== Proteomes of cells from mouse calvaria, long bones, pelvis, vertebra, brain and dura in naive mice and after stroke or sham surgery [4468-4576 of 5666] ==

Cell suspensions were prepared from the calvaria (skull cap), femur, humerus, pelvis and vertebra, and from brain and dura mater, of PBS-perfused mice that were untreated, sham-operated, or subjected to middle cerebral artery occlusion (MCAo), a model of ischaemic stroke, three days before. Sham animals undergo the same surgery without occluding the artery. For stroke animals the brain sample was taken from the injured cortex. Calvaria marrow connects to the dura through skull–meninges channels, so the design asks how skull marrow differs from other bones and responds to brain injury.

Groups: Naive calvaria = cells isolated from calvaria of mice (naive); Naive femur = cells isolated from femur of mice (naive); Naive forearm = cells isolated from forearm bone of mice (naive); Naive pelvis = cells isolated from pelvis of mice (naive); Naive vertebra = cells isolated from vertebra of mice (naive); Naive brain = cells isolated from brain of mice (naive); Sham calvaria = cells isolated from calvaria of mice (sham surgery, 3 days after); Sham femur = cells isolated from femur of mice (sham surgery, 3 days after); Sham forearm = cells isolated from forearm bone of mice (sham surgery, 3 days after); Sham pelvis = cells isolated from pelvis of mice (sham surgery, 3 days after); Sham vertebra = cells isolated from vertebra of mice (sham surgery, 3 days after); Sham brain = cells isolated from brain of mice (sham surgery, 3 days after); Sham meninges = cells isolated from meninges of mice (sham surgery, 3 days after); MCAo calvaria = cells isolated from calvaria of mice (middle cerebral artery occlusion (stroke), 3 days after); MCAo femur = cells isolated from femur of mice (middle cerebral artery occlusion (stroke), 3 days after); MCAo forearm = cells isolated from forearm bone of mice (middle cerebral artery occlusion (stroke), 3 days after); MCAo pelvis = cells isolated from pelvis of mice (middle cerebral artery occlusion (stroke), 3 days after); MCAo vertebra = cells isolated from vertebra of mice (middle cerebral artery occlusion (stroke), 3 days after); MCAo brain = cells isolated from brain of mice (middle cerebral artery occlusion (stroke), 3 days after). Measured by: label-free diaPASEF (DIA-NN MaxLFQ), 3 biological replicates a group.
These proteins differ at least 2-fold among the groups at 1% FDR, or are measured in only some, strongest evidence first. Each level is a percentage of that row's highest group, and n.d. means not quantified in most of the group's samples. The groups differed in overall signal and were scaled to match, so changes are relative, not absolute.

gene name	Naive calvaria	Naive femur	Naive forearm	Naive pelvis	Naive vertebra	Naive brain	Sham calvaria	Sham femur	Sham forearm	Sham pelvis	Sham vertebra	Sham brain	Sham meninges	MCAo calvaria	MCAo femur	MCAo forearm	MCAo pelvis	MCAo vertebra	MCAo brain
Rhot2	71	52	48	55	70	100	43	47	42	61	60	79	91	48	79	42	54	69	63
Adck1	n.d.	n.d.	n.d.	n.d.	73	73	n.d.	n.d.	n.d.	28	74	100	n.d.	n.d.	n.d.	68	n.d.	75	75
Sall2	n.d.	n.d.	n.d.	n.d.	n.d.	63	n.d.	n.d.	n.d.	n.d.	n.d.	100	n.d.	n.d.	n.d.	n.d.	n.d.	30	91
Med9	n.d.	50	46	47	37	n.d.	n.d.	52	100	66	46	n.d.	n.d.	n.d.	n.d.	31	30	30	24
Rin2	n.d.	45	48	44	29	n.d.	27	100	65	74	61	n.d.	n.d.	n.d.	28	34	41	n.d.	n.d.
Stard5	47	82	100	64	80	31	n.d.	64	54	82	51	n.d.	n.d.	n.d.	n.d.	82	80	62	34
Uchl4/Uchl3	47	41	38	32	32	40	51	39	36	34	31	53	n.d.	100	52	57	53	36	83
Larp4b	47	89	71	76	59	n.d.	n.d.	100	93	81	74	n.d.	n.d.	59	100	79	72	56	n.d.
Oxnad1	n.d.	n.d.	n.d.	n.d.	39	61	n.d.	n.d.	32	32	80	94	n.d.	n.d.	n.d.	n.d.	n.d.	n.d.	100
Crispld2	82	41	40	44	40	n.d.	100	36	44	45	47	n.d.	n.d.	53	60	54	66	69	n.d.
Hace1	38	82	27	n.d.	n.d.	100	n.d.	n.d.	32	n.d.	26	50	n.d.	n.d.	n.d.	57	59	n.d.	55
Parp1	80	97	94	92	68	32	79	83	95	95	79	51	50	87	100	82	99	81	48
Thoc3	62	57	56	64	54	36	100	50	66	58	64	49	61	n.d.	84	72	65	64	61
Cenpt	n.d.	64	60	64	47	n.d.	n.d.	42	60	64	50	n.d.	n.d.	30	100	58	58	30	n.d.
Shisa6	n.d.	n.d.	n.d.	n.d.	n.d.	38	n.d.	n.d.	n.d.	n.d.	n.d.	29	n.d.	n.d.	n.d.	100	n.d.	n.d.	29
Plxnc1	45	45	43	41	42	81	100	41	36	45	35	51	n.d.	n.d.	60	40	43	47	63
Scn2b	n.d.	n.d.	n.d.	n.d.	n.d.	52	n.d.	n.d.	n.d.	n.d.	n.d.	92	n.d.	n.d.	n.d.	n.d.	n.d.	n.d.	100
Chordc1	57	48	51	51	40	44	59	82	85	55	61	59	n.d.	40	100	42	47	40	43
Mapk13	49	66	54	59	42	n.d.	n.d.	100	89	87	42	n.d.	n.d.	n.d.	46	47	60	49	n.d.
Ncoa6	n.d.	43	40	38	24	n.d.	51	56	63	49	48	n.d.	n.d.	100	71	28	38	34	n.d.
Ptprcap	18	41	47	38	22	n.d.	27	39	65	45	37	n.d.	n.d.	15	100	21	34	22	n.d.
Tusc3	n.d.	n.d.	n.d.	n.d.	n.d.	35	n.d.	38	100	41	29	20	34	n.d.	n.d.	38	31	34	22
Txndc5	71	75	71	78	85	38	57	63	68	71	69	45	100	59	59	61	65	62	48
Znf608	n.d.	n.d.	n.d.	n.d.	n.d.	n.d.	n.d.	67	48	n.d.	24	82	n.d.	n.d.	n.d.	n.d.	n.d.	n.d.	100
Mon2	47	52	57	41	47	100	26	51	47	53	40	58	30	58	98	60	76	78	64
Pdcd2	n.d.	24	20	20	18	n.d.	n.d.	24	24	22	20	n.d.	n.d.	n.d.	100	21	30	n.d.	n.d.
Spryd3	n.d.	74	68	n.d.	n.d.	n.d.	n.d.	80	83	100	n.d.	n.d.	n.d.	n.d.	n.d.	29	60	n.d.	n.d.
Cfap410	64	92	81	84	63	59	46	87	88	67	73	42	n.d.	60	66	83	94	89	100
Adam8	n.d.	49	55	50	59	100	n.d.	65	67	59	53	n.d.	n.d.	69	49	65	60	57	n.d.
Prdm2	n.d.	59	58	60	45	n.d.	n.d.	72	39	33	40	n.d.	n.d.	60	86	100	89	56	n.d.
Ptprf	n.d.	n.d.	n.d.	n.d.	n.d.	58	42	n.d.	n.d.	n.d.	n.d.	63	49	n.d.	n.d.	n.d.	n.d.	n.d.	100
Zzef1	33	45	37	38	47	45	47	37	40	36	40	50	n.d.	42	100	40	60	33	30
Qrich1	50	53	45	46	38	n.d.	n.d.	48	32	40	34	n.d.	n.d.	42	100	49	39	37	n.d.
Elp5	n.d.	35	40	40	56	42	n.d.	41	25	28	n.d.	67	n.d.	n.d.	100	56	66	n.d.	71
Cytl1	46	n.d.	n.d.	n.d.	n.d.	n.d.	n.d.	n.d.	n.d.	n.d.	n.d.	n.d.	n.d.	100	n.d.	n.d.	17	43	n.d.
Ipo5	73	90	94	83	77	59	66	78	78	80	81	58	37	72	79	94	100	77	67
Dkk3	n.d.	n.d.	n.d.	n.d.	n.d.	27	n.d.	n.d.	n.d.	n.d.	n.d.	59	71	n.d.	n.d.	n.d.	n.d.	n.d.	100
Lgals9	100	73	94	71	60	n.d.	54	69	58	50	45	n.d.	40	73	38	87	70	53	n.d.
FAM120A	68	61	56	63	57	44	78	66	77	60	74	48	76	60	100	70	71	58	34
Trappc9	42	31	39	45	41	100	n.d.	31	34	45	34	83	n.d.	n.d.	48	26	42	38	57
Urb2	49	40	44	38	47	35	n.d.	45	42	36	39	n.d.	n.d.	n.d.	100	29	64	62	n.d.
Lekr1	n.d.	n.d.	n.d.	n.d.	23	59	n.d.	36	21	n.d.	51	100	n.d.	n.d.	59	38	n.d.	31	74
Tomm40l	n.d.	n.d.	n.d.	n.d.	32	100	n.d.	n.d.	n.d.	n.d.	52	41	n.d.	n.d.	n.d.	n.d.	n.d.	n.d.	62
Pnkd	42	100	90	50	n.d.	72	n.d.	n.d.	49	47	29	57	n.d.	n.d.	n.d.	n.d.	n.d.	n.d.	51
Wnt6	n.d.	56	57	61	78	n.d.	n.d.	49	50	58	60	n.d.	100	98	68	87	68	61	n.d.
Cnot8	n.d.	72	82	100	50	n.d.	n.d.	45	28	33	57	n.d.	n.d.	n.d.	73	50	60	58	n.d.
Cyp46a1	n.d.	n.d.	n.d.	n.d.	n.d.	100	n.d.	n.d.	n.d.	n.d.	n.d.	71	n.d.	n.d.	n.d.	n.d.	n.d.	n.d.	54
Dennd4a	n.d.	61	51	72	69	60	n.d.	58	100	55	50	n.d.	n.d.	n.d.	85	70	67	58	37
Snf8	47	49	51	49	48	36	100	71	51	47	44	38	n.d.	59	24	46	44	57	68
Tmem186	36	31	28	39	83	63	n.d.	28	42	49	55	29	n.d.	34	73	54	63	100	36
Rps27a	58	66	58	65	61	62	42	100	86	66	68	74	40	55	79	51	55	71	78
Peak1	n.d.	n.d.	n.d.	n.d.	n.d.	n.d.	n.d.	n.d.	n.d.	n.d.	n.d.	71	n.d.	n.d.	n.d.	25	43	n.d.	100
Snx32	n.d.	70	69	56	49	40	n.d.	73	100	84	54	34	n.d.	n.d.	n.d.	53	n.d.	34	60
Atg2b	n.d.	62	45	78	47	100	n.d.	50	54	58	42	95	n.d.	n.d.	n.d.	36	65	n.d.	97
Ttl	n.d.	n.d.	n.d.	n.d.	n.d.	100	n.d.	n.d.	n.d.	n.d.	n.d.	30	n.d.	n.d.	n.d.	n.d.	n.d.	n.d.	45
Erlec1	n.d.	64	42	53	51	64	64	32	39	47	45	59	100	48	n.d.	47	50	55	49
Mnat1	n.d.	92	100	71	63	n.d.	n.d.	33	44	35	36	n.d.	n.d.	n.d.	33	49	49	n.d.	n.d.
Commd5	72	53	55	64	46	72	n.d.	47	42	39	40	60	n.d.	80	61	74	62	67	100
Fkbp15	63	100	87	87	71	43	63	99	96	90	75	60	n.d.	82	49	97	79	63	71
Tdp1	34	n.d.	33	n.d.	n.d.	n.d.	n.d.	36	54	55	48	n.d.	n.d.	n.d.	100	n.d.	n.d.	n.d.	n.d.
Mphosph10	n.d.	93	68	83	53	n.d.	n.d.	87	100	97	74	62	n.d.	n.d.	84	76	66	52	41
Icam2	30	54	52	44	56	n.d.	34	43	47	59	40	n.d.	18	n.d.	100	33	53	51	n.d.
Glrx5	53	67	62	65	77	45	30	68	60	68	88	100	31	48	60	58	48	46	88
Bsdc1	47	100	80	78	54	53	54	82	84	70	71	93	n.d.	59	77	63	54	41	95
Rab8b	61	64	55	66	54	89	51	66	59	64	76	93	46	82	32	79	64	68	100
Cdk11b	100	73	84	70	72	76	28	93	82	80	61	n.d.	n.d.	91	92	92	94	73	n.d.
Pom121	73	43	41	35	36	17	n.d.	61	53	44	30	30	n.d.	n.d.	100	30	36	36	n.d.
Nrn1	n.d.	n.d.	n.d.	n.d.	n.d.	30	n.d.	n.d.	n.d.	n.d.	n.d.	18	n.d.	n.d.	n.d.	n.d.	n.d.	n.d.	100
Prpf38a	100	49	42	49	29	n.d.	n.d.	58	45	56	46	n.d.	n.d.	n.d.	n.d.	39	53	55	n.d.
Jchain	n.d.	84	100	41	44	n.d.	n.d.	89	53	73	38	n.d.	n.d.	n.d.	77	24	n.d.	n.d.	n.d.
Ldah	n.d.	50	32	n.d.	37	70	n.d.	37	58	29	47	100	n.d.	84	n.d.	62	79	74	46
Prcc	n.d.	81	58	73	68	n.d.	n.d.	100	74	65	51	27	n.d.	n.d.	68	63	57	70	n.d.
Art3	n.d.	n.d.	n.d.	n.d.	92	n.d.	n.d.	n.d.	n.d.	32	92	n.d.	n.d.	n.d.	n.d.	n.d.	n.d.	100	n.d.
Dcun1d1	81	100	95	95	79	86	64	74	66	61	58	70	46	69	40	78	71	60	91
Fbn1	n.d.	24	35	n.d.	32	n.d.	47	16	37	14	16	n.d.	100	28	23	32	21	100	n.d.
Sco2	75	49	63	53	100	100	n.d.	42	44	55	70	71	78	n.d.	50	60	55	89	88
Hira	n.d.	76	92	61	66	40	n.d.	100	96	81	65	n.d.	n.d.	n.d.	52	73	72	56	n.d.
R3hdm1	n.d.	100	87	80	75	n.d.	n.d.	70	78	75	54	55	n.d.	n.d.	49	57	68	46	37
Bub1b	62	47	62	67	64	n.d.	n.d.	36	40	42	40	n.d.	n.d.	n.d.	100	46	n.d.	n.d.	n.d.
Rfc3	76	56	48	55	43	n.d.	100	64	66	46	57	n.d.	n.d.	90	50	87	82	60	n.d.
Mrpl18	75	53	61	54	100	67	76	45	37	53	57	41	97	49	76	53	58	85	41
Cnot10	73	65	65	61	57	28	n.d.	76	58	70	60	43	n.d.	91	49	100	98	76	n.d.
Tdrp	n.d.	n.d.	n.d.	n.d.	n.d.	27	n.d.	n.d.	n.d.	n.d.	n.d.	64	n.d.	n.d.	n.d.	100	88	n.d.	71
Mgat1	33	16	20	18	21	n.d.	n.d.	18	21	22	25	n.d.	21	n.d.	100	21	25	22	n.d.
Timmdc1	n.d.	35	29	n.d.	55	90	n.d.	47	37	39	56	100	n.d.	n.d.	n.d.	35	30	49	79
Kif16b	78	51	91	100	n.d.	85	n.d.	50	64	42	50	43	n.d.	n.d.	74	52	76	33	66
Tpp2	53	56	59	52	46	100	41	64	55	58	46	73	42	47	70	55	59	55	71
Psip1	55	93	100	89	71	32	38	89	98	100	71	72	70	34	57	69	54	51	68
Prodh	n.d.	n.d.	n.d.	n.d.	67	100	n.d.	38	37	45	54	72	81	n.d.	71	71	52	61	59
Chd7	n.d.	60	65	40	53	n.d.	n.d.	92	100	98	69	n.d.	n.d.	n.d.	72	70	40	n.d.	n.d.
Tra2b	69	93	100	89	76	34	34	61	64	62	65	42	78	67	69	91	55	75	38
Gosr1	n.d.	60	76	61	67	n.d.	n.d.	76	93	100	79	32	n.d.	n.d.	45	50	39	50	35
Slc20a2	n.d.	n.d.	n.d.	n.d.	n.d.	23	n.d.	n.d.	n.d.	n.d.	n.d.	100	n.d.	n.d.	n.d.	n.d.	n.d.	n.d.	39
Clcc1	85	51	46	60	60	46	71	60	63	59	57	48	100	55	50	58	54	50	30
Ccdc86	38	44	49	59	n.d.	n.d.	n.d.	90	100	71	58	n.d.	n.d.	n.d.	36	61	53	51	n.d.
Strn	61	75	67	76	64	91	73	74	80	78	72	100	49	65	57	63	74	68	93
Plbd2	68	100	80	96	86	40	53	82	78	98	78	42	60	63	73	71	72	70	74
Cyb561a3	n.d.	n.d.	n.d.	n.d.	n.d.	n.d.	n.d.	26	42	n.d.	35	n.d.	n.d.	n.d.	100	n.d.	n.d.	n.d.	n.d.
Tnrc6b	n.d.	63	56	62	47	n.d.	n.d.	93	100	63	60	44	n.d.	n.d.	89	86	52	n.d.	41
Pltp	64	73	72	86	62	n.d.	n.d.	92	45	41	32	n.d.	n.d.	81	78	100	87	72	n.d.
Mgrn1	n.d.	63	50	n.d.	n.d.	97	n.d.	100	84	65	42	78	n.d.	n.d.	n.d.	57	36	n.d.	93
R3hcc1l	n.d.	100	47	50	82	n.d.	n.d.	46	39	48	n.d.	n.d.	n.d.	n.d.	n.d.	36	39	53	n.d.
Acaa1a	56	71	72	67	70	62	44	84	71	79	86	76	93	77	30	100	79	84	83
Meak7	n.d.	33	58	n.d.	n.d.	92	n.d.	n.d.	29	n.d.	31	100	n.d.	n.d.	n.d.	35	28	28	60
Scg3	12	n.d.	n.d.	n.d.	n.d.	46	32	n.d.	n.d.	n.d.	23	58	n.d.	31	n.d.	n.d.	n.d.	n.d.	100
Gatad2b	54	87	76	80	64	n.d.	n.d.	82	80	63	65	37	n.d.	59	77	100	62	65	n.d.
Stat6	80	66	67	65	65	n.d.	67	64	69	71	52	n.d.	40	75	100	83	97	79	66
Ap1s2	100	66	80	77	80	84	n.d.	77	59	65	53	53	n.d.	86	41	68	61	89	49
Agpat5	n.d.	n.d.	n.d.	n.d.	48	73	n.d.	n.d.	n.d.	n.d.	36	100	n.d.	n.d.	n.d.	n.d.	49	n.d.	35